Title: Protein levels across cortex, white matter, chronic inactive lesions and periplaque white matter in post-mortem human brain with and without multiple sclerosis (1 to 99 of 792)

Archived formalin-fixed, paraffin-embedded brain sections from people with chronic multiple sclerosis and from neurologically normal controls were mapped histologically. Cortex, white matter, chronic inactive demyelinated lesions and the normal-appearing periplaque white matter next to them were then cut out by laser capture microdissection and analysed by label-free proteomics. Chronic inactive lesions are old plaques that have lost myelin and have little ongoing inflammation. Periplaque white matter surrounds such plaques and looks intact under routine staining.

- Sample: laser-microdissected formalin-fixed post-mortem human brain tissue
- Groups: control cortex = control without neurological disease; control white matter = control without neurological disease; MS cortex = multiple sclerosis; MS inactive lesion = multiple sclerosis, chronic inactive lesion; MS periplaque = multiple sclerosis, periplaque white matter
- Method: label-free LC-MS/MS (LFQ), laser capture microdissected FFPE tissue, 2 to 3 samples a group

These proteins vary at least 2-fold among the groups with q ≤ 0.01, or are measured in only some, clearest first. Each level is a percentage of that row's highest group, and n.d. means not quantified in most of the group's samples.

- SYNGAP1 – Ras/Rap GTPase-activating protein SynGAP [Q96PV0] [control cortex = 88, control white matter = <1, MS cortex = 100, MS inactive lesion = n.d., MS periplaque = <1]
- FLNC – Filamin-C [Q14315] [control cortex = <1, control white matter = 3, MS cortex = <1, MS inactive lesion = 100, MS periplaque = 42]
- SYNPO – Synaptopodin [Q8N3V7] [control cortex = 89, control white matter = <1, MS cortex = 100, MS inactive lesion = n.d., MS periplaque = <1]
- SLC12A5 – Solute carrier family 12 member 5 [Q9H2X9] [control cortex = 65, control white matter = <1, MS cortex = 100, MS inactive lesion = <1, MS periplaque = <1]
- ATP6V0A1 – V-type proton ATPase 116 kDa subunit a 1 [Q93050] [control cortex = 100, control white matter = 5, MS cortex = 88, MS inactive lesion = <1, MS periplaque = 5]
- SV2A – Synaptic vesicle glycoprotein 2A [Q7L0J3] [control cortex = 100, control white matter = <1, MS cortex = 95, MS inactive lesion = n.d., MS periplaque = <1]
- SLC17A7 – Vesicular glutamate transporter 1 [Q9P2U7] [control cortex = 77, control white matter = <1, MS cortex = 100, MS inactive lesion = <1, MS periplaque = <1]
- SYNM – Synemin [O15061] [control cortex = <1, control white matter = <1, MS cortex = <1, MS inactive lesion = 100, MS periplaque = 10]
- SYT1 – Synaptotagmin-1 [P21579] [control cortex = 67, control white matter = 3, MS cortex = 100, MS inactive lesion = <1, MS periplaque = 3]
- LIPE – Hormone-sensitive lipase [Q05469] [control cortex = <1, control white matter = 100, MS cortex = 1, MS inactive lesion = n.d., MS periplaque = 80]
- COL6A1 – Collagen alpha-1(VI) chain [P12109] [control cortex = <1, control white matter = 1, MS cortex = <1, MS inactive lesion = 100, MS periplaque = 18]
- ATP6V0D1 – V-type proton ATPase subunit d 1 [P61421] [control cortex = 99, control white matter = 3, MS cortex = 100, MS inactive lesion = 1, MS periplaque = 3]
- SHANK3 – SH3 and multiple ankyrin repeat domains protein 3 [Q9BYB0] [control cortex = 50, control white matter = n.d., MS cortex = 100, MS inactive lesion = n.d., MS periplaque = <1]
- GFAP – Glial fibrillary acidic protein [P14136] [control cortex = <1, control white matter = 8, MS cortex = <1, MS inactive lesion = 100, MS periplaque = 31]
- SGIP1 – SH3-containing GRB2-like protein 3-interacting protein 1 [Q9BQI5] [control cortex = 100, control white matter = 3, MS cortex = 71, MS inactive lesion = n.d., MS periplaque = 1]
- COL1A2 – Collagen alpha-2(I) chain [P08123] [control cortex = <1, control white matter = 10, MS cortex = 1, MS inactive lesion = 100, MS periplaque = 28]
- SYN2 – Synapsin-2 [Q92777] [control cortex = 100, control white matter = 6, MS cortex = 88, MS inactive lesion = 1, MS periplaque = 7]
- TNC – Tenascin [P24821] [control cortex = 2, control white matter = 100, MS cortex = <1, MS inactive lesion = 45, MS periplaque = 46]
- SYP – Synaptophysin [P08247] [control cortex = 100, control white matter = 5, MS cortex = 87, MS inactive lesion = <1, MS periplaque = 5]
- CARNS1 – Carnosine synthase 1 [A5YM72] [control cortex = 7, control white matter = 98, MS cortex = 5, MS inactive lesion = 2, MS periplaque = 100]
- CLDN11 – Claudin-11 [O75508] [control cortex = 9, control white matter = 100, MS cortex = 9, MS inactive lesion = 2, MS periplaque = 81]
- RPH3A – Rabphilin-3A [Q9Y2J0] [control cortex = 100, control white matter = <1, MS cortex = 96, MS inactive lesion = n.d., MS periplaque = <1]
- ICAM5 – Intercellular adhesion molecule 5 [Q9UMF0] [control cortex = 98, control white matter = <1, MS cortex = 100, MS inactive lesion = n.d., MS periplaque = 3]
- OPALIN – Opalin [Q96PE5] [control cortex = 13, control white matter = 100, MS cortex = 14, MS inactive lesion = 1, MS periplaque = 60]
- PDE2A – cGMP-dependent 3',5'-cyclic phosphodiesterase [O00408] [control cortex = 80, control white matter = 13, MS cortex = 100, MS inactive lesion = n.d., MS periplaque = 1]
- ACTN2 – Alpha-actinin-2 [P35609] [control cortex = 93, control white matter = 2, MS cortex = 100, MS inactive lesion = 2, MS periplaque = 2]
- COL6A3 – Collagen alpha-3(VI) chain [P12111] [control cortex = <1, control white matter = 3, MS cortex = 2, MS inactive lesion = 100, MS periplaque = 33]
- HOMER1 – Homer protein homolog 1 [Q86YM7] [control cortex = 82, control white matter = 1, MS cortex = 100, MS inactive lesion = <1, MS periplaque = <1]
- ERMN – Ermin [Q8TAM6] [control cortex = 5, control white matter = 100, MS cortex = 8, MS inactive lesion = 2, MS periplaque = 59]
- COL1A1 – Collagen alpha-1(I) chain [P02452] [control cortex = 1, control white matter = 7, MS cortex = 1, MS inactive lesion = 100, MS periplaque = 16]
- SYNGR3 – Synaptogyrin-3 [O43761] [control cortex = 100, control white matter = 6, MS cortex = 94, MS inactive lesion = 1, MS periplaque = 4]
- ATCAY – Caytaxin [Q86WG3] [control cortex = 100, control white matter = 2, MS cortex = 100, MS inactive lesion = n.d., MS periplaque = 1]
- KIAA0513 – Uncharacterized protein KIAA0513 [O60268] [control cortex = 81, control white matter = 8, MS cortex = 100, MS inactive lesion = 2, MS periplaque = 3]
- GRIA2 – Glutamate receptor 2 [P42262] [control cortex = 87, control white matter = 4, MS cortex = 100, MS inactive lesion = n.d., MS periplaque = 2]
- PLLP – Plasmolipin [Q9Y342] [control cortex = 14, control white matter = 100, MS cortex = 13, MS inactive lesion = 3, MS periplaque = 54]
- S100A6 – Protein S100-A6 [P06703] [control cortex = <1, control white matter = 11, MS cortex = 3, MS inactive lesion = 100, MS periplaque = 30]
- ATP2B3 – Plasma membrane calcium-transporting ATPase 3 [Q16720] [control cortex = 100, control white matter = 4, MS cortex = 84, MS inactive lesion = 4, MS periplaque = 1]
- VAMP2 – Vesicle-associated membrane protein 2 [P63027] [control cortex = 100, control white matter = 13, MS cortex = 84, MS inactive lesion = 3, MS periplaque = 11]
- MYO1D – Unconventional myosin-Id [O94832] [control cortex = 6, control white matter = 100, MS cortex = 4, MS inactive lesion = n.d., MS periplaque = 75]
- PLIN3 – Perilipin-3 [O60664] [control cortex = 2, control white matter = 100, MS cortex = n.d., MS inactive lesion = n.d., MS periplaque = 60]
- ENPP6 – Glycerophosphocholine cholinephosphodiesterase ENPP6 [Q6UWR7] [control cortex = 6, control white matter = 100, MS cortex = 2, MS inactive lesion = 3, MS periplaque = 37]
- SYN3 – Synapsin-3 [O14994] [control cortex = 100, control white matter = 8, MS cortex = 85, MS inactive lesion = 2, MS periplaque = 6]
- ANXA1 – Annexin A1 [P04083] [control cortex = 1, control white matter = 6, MS cortex = 3, MS inactive lesion = 100, MS periplaque = 37]
- SLC30A3 – Probable proton-coupled zinc antiporter SLC30A3 [Q99726] [control cortex = 85, control white matter = n.d., MS cortex = 100, MS inactive lesion = n.d., MS periplaque = 2]
- DLG4 – Disks large homolog 4 [P78352] [control cortex = 84, control white matter = 4, MS cortex = 100, MS inactive lesion = n.d., MS periplaque = 2]
- ASPA – Aspartoacylase [P45381] [control cortex = 2, control white matter = 100, MS cortex = 1, MS inactive lesion = 12, MS periplaque = 91]
- SIRT2 – NAD-dependent protein deacetylase sirtuin-2 [Q8IXJ6] [control cortex = 12, control white matter = 100, MS cortex = 10, MS inactive lesion = 5, MS periplaque = 89]
- CYB5R2 – NADH-cytochrome b5 reductase 2 [Q6BCY4] [control cortex = 3, control white matter = 100, MS cortex = 1, MS inactive lesion = 4, MS periplaque = 69]
- CLIC1 – Chloride intracellular channel protein 1 [O00299] [control cortex = 2, control white matter = 8, MS cortex = 1, MS inactive lesion = 100, MS periplaque = 17]
- GAP43 – Neuromodulin [P17677] [control cortex = 100, control white matter = 19, MS cortex = 62, MS inactive lesion = 2, MS periplaque = 21]
- VIM – Vimentin [P08670] [control cortex = 2, control white matter = 4, MS cortex = 3, MS inactive lesion = 100, MS periplaque = 19]
- UNC13D – Protein unc-13 homolog D [Q70J99] [control cortex = n.d., control white matter = 13, MS cortex = 2, MS inactive lesion = 100, MS periplaque = 19]
- CLIC4 – Chloride intracellular channel protein 4 [Q9Y696] [control cortex = 7, control white matter = 95, MS cortex = 6, MS inactive lesion = 86, MS periplaque = 100]
- IGKV2-29/IGKV2D-26/IGKV2D-29 – Immunoglobulin kappa variable 2-29 [A2NJV5] [control cortex = 3, control white matter = 4, MS cortex = 4, MS inactive lesion = 100, MS periplaque = 25]
- COL6A2 – Collagen alpha-2(VI) chain [P12110] [control cortex = n.d., control white matter = 5, MS cortex = 3, MS inactive lesion = 100, MS periplaque = 14]
- FLNA – Filamin-A [P21333] [control cortex = 4, control white matter = 9, MS cortex = 5, MS inactive lesion = 100, MS periplaque = 21]
- OMG – Oligodendrocyte-myelin glycoprotein [P23515] [control cortex = 23, control white matter = 100, MS cortex = 19, MS inactive lesion = 3, MS periplaque = 36]
- RAB3A – Ras-related protein Rab-3A [P20336] [control cortex = 100, control white matter = 10, MS cortex = 92, MS inactive lesion = 7, MS periplaque = 6]
- FLNB – Filamin-B [O75369] [control cortex = 3, control white matter = 38, MS cortex = 7, MS inactive lesion = 100, MS periplaque = 96]
- AJM1 – Apical junction component 1 homolog [C9J069] [control cortex = 71, control white matter = 3, MS cortex = 100, MS inactive lesion = 9, MS periplaque = n.d.]
- GNG2 – Guanine nucleotide-binding protein G(I)/G(S)/G(O) subunit gamma-2 [P59768] [control cortex = 100, control white matter = 33, MS cortex = 76, MS inactive lesion = 2, MS periplaque = 11]
- MOBP – Myelin-associated oligodendrocyte basic protein [Q13875] [control cortex = 6, control white matter = 100, MS cortex = 5, MS inactive lesion = 4, MS periplaque = 64]
- DES – Desmin [P17661] [control cortex = 3, control white matter = 10, MS cortex = 4, MS inactive lesion = 100, MS periplaque = 35]
- ARFGAP1 – ADP-ribosylation factor GTPase-activating protein 1 [Q8N6T3] [control cortex = 62, control white matter = 4, MS cortex = 100, MS inactive lesion = 4, MS periplaque = 5]
- PSD3 – PH and SEC7 domain-containing protein 3 [Q9NYI0] [control cortex = 76, control white matter = 7, MS cortex = 100, MS inactive lesion = 4, MS periplaque = 6]
- BAIAP2 – BAR/IMD domain-containing adapter protein 2 [Q9UQB8] [control cortex = 81, control white matter = 20, MS cortex = 100, MS inactive lesion = 2, MS periplaque = 9]
- GLIPR2 – Golgi-associated plant pathogenesis-related protein 1 [Q9H4G4] [control cortex = 8, control white matter = 100, MS cortex = 7, MS inactive lesion = 29, MS periplaque = 67]
- PDE12 – 2',5'-phosphodiesterase 12 [Q6L8Q7] [control cortex = 5, control white matter = 16, MS cortex = 4, MS inactive lesion = 100, MS periplaque = 36]
- CDC42EP1 – Cdc42 effector protein 1 [Q00587] [control cortex = 4, control white matter = 100, MS cortex = 2, MS inactive lesion = 4, MS periplaque = 85]
- ANLN – Anillin [Q9NQW6] [control cortex = 5, control white matter = 100, MS cortex = 4, MS inactive lesion = n.d., MS periplaque = 64]
- SYNGR1 – Synaptogyrin-1 [O43759] [control cortex = 100, control white matter = 7, MS cortex = 83, MS inactive lesion = n.d., MS periplaque = 4]
- TJP2 – Tight junction protein 2 [Q9UDY2] [control cortex = 5, control white matter = 40, MS cortex = 5, MS inactive lesion = 100, MS periplaque = 67]
- LGI3 – Leucine-rich repeat LGI family member 3 [Q8N145] [control cortex = 7, control white matter = 99, MS cortex = 8, MS inactive lesion = 3, MS periplaque = 100]
- PLXNA4 – Plexin-A4 [Q9HCM2] [control cortex = 100, control white matter = 8, MS cortex = 87, MS inactive lesion = 4, MS periplaque = 5]
- CAMKV – CaM kinase-like vesicle-associated protein [Q8NCB2] [control cortex = 100, control white matter = 11, MS cortex = 95, MS inactive lesion = n.d., MS periplaque = 4]
- HDAC11 – Histone deacetylase 11 [Q96DB2] [control cortex = 11, control white matter = 100, MS cortex = 8, MS inactive lesion = 5, MS periplaque = 82]
- MBLAC2 – Acyl-coenzyme A thioesterase MBLAC2 [Q68D91] [control cortex = 86, control white matter = 100, MS cortex = 73, MS inactive lesion = 7, MS periplaque = 45]
- ATP2B1 – Plasma membrane calcium-transporting ATPase 1 [P20020] [control cortex = 100, control white matter = 9, MS cortex = 94, MS inactive lesion = 4, MS periplaque = 6]
- SRCIN1 – SRC kinase signaling inhibitor 1 [Q9C0H9] [control cortex = 66, control white matter = 100, MS cortex = 61, MS inactive lesion = 4, MS periplaque = 83]
- CPLX2 – Complexin-2 [Q6PUV4] [control cortex = 68, control white matter = 7, MS cortex = 100, MS inactive lesion = 2, MS periplaque = 5]
- S100A10 – Protein S100-A10 [P60903] [control cortex = 2, control white matter = n.d., MS cortex = 3, MS inactive lesion = 100, MS periplaque = 37]
- BIN1 – Myc box-dependent-interacting protein 1 [O00499] [control cortex = 37, control white matter = 100, MS cortex = 35, MS inactive lesion = 3, MS periplaque = 57]
- CNP – 2',3'-cyclic-nucleotide 3'-phosphodiesterase [P09543] [control cortex = 10, control white matter = 100, MS cortex = 9, MS inactive lesion = 4, MS periplaque = 69]
- EPHA4 – Ephrin type-A receptor 4 [P54764] [control cortex = 100, control white matter = 8, MS cortex = 98, MS inactive lesion = 4, MS periplaque = 3]
- ACTR3B – Actin-related protein 3B [Q9P1U1] [control cortex = 100, control white matter = 2, MS cortex = 80, MS inactive lesion = n.d., MS periplaque = n.d.]
- MOG – Myelin-oligodendrocyte glycoprotein [Q16653] [control cortex = 13, control white matter = 100, MS cortex = 9, MS inactive lesion = 5, MS periplaque = 67]
- PLXNA1 – Plexin-A1 [Q9UIW2] [control cortex = 97, control white matter = 14, MS cortex = 100, MS inactive lesion = 3, MS periplaque = 10]
- CRYAB – Alpha-crystallin B chain [P02511] [control cortex = 10, control white matter = 100, MS cortex = 9, MS inactive lesion = 45, MS periplaque = 99]
- ANXA2/ANXA2P2 – Annexin A2 [P07355] [control cortex = 4, control white matter = 9, MS cortex = 7, MS inactive lesion = 100, MS periplaque = 54]
- GABRA1 – Gamma-aminobutyric acid receptor subunit alpha-1 [P14867] [control cortex = 95, control white matter = 1, MS cortex = 100, MS inactive lesion = n.d., MS periplaque = 3]
- SLC1A2 – Excitatory amino acid transporter 2 [P43004] [control cortex = 100, control white matter = 10, MS cortex = 100, MS inactive lesion = 6, MS periplaque = 5]
- BCAS1 – Breast carcinoma-amplified sequence 1 [O75363] [control cortex = 5, control white matter = 100, MS cortex = 7, MS inactive lesion = n.d., MS periplaque = 71]
- SBF1 – Myotubularin-related protein 5 [O95248] [control cortex = 89, control white matter = 41, MS cortex = 100, MS inactive lesion = 4, MS periplaque = 46]
- GRIN1 – Glutamate receptor ionotropic, NMDA 1 [Q05586] [control cortex = 100, control white matter = 6, MS cortex = 91, MS inactive lesion = 7, MS periplaque = 7]
- IGHG1 – Immunoglobulin heavy constant gamma 1 [P01857] [control cortex = 4, control white matter = 10, MS cortex = 10, MS inactive lesion = 100, MS periplaque = 38]
- AQP1 – Aquaporin-1 [P29972] [control cortex = 2, control white matter = 72, MS cortex = n.d., MS inactive lesion = 75, MS periplaque = 100]
- SV2B – Synaptic vesicle glycoprotein 2B [Q7L1I2] [control cortex = 76, control white matter = 4, MS cortex = 100, MS inactive lesion = n.d., MS periplaque = 7]
- PPP1R14A – Protein phosphatase 1 regulatory subunit 14A [Q96A00] [control cortex = 9, control white matter = 89, MS cortex = 8, MS inactive lesion = n.d., MS periplaque = 100]
- PI4KA – Phosphatidylinositol 4-kinase alpha [P42356] [control cortex = 100, control white matter = 6, MS cortex = 88, MS inactive lesion = 2, MS periplaque = 8]

Synaptic proteins such as SynGAP, synaptophysin, VGLUT1 and synaptotagmin-1 peak in cortex from both controls and MS, and are barely seen in white matter. The oligodendrocyte and myelin proteins claudin-11, opalin, ermin and glycolipid transfer protein peak in control white matter, fall to a few percent or below detection in inactive lesions and sit in between in periplaque white matter. GFAP, synemin, filamin-C and collagens I and VI peak in the lesions, consistent with an astroglial scar and fibrotic or vascular matrix; the donors are few, and the tissue is post-mortem and fixed.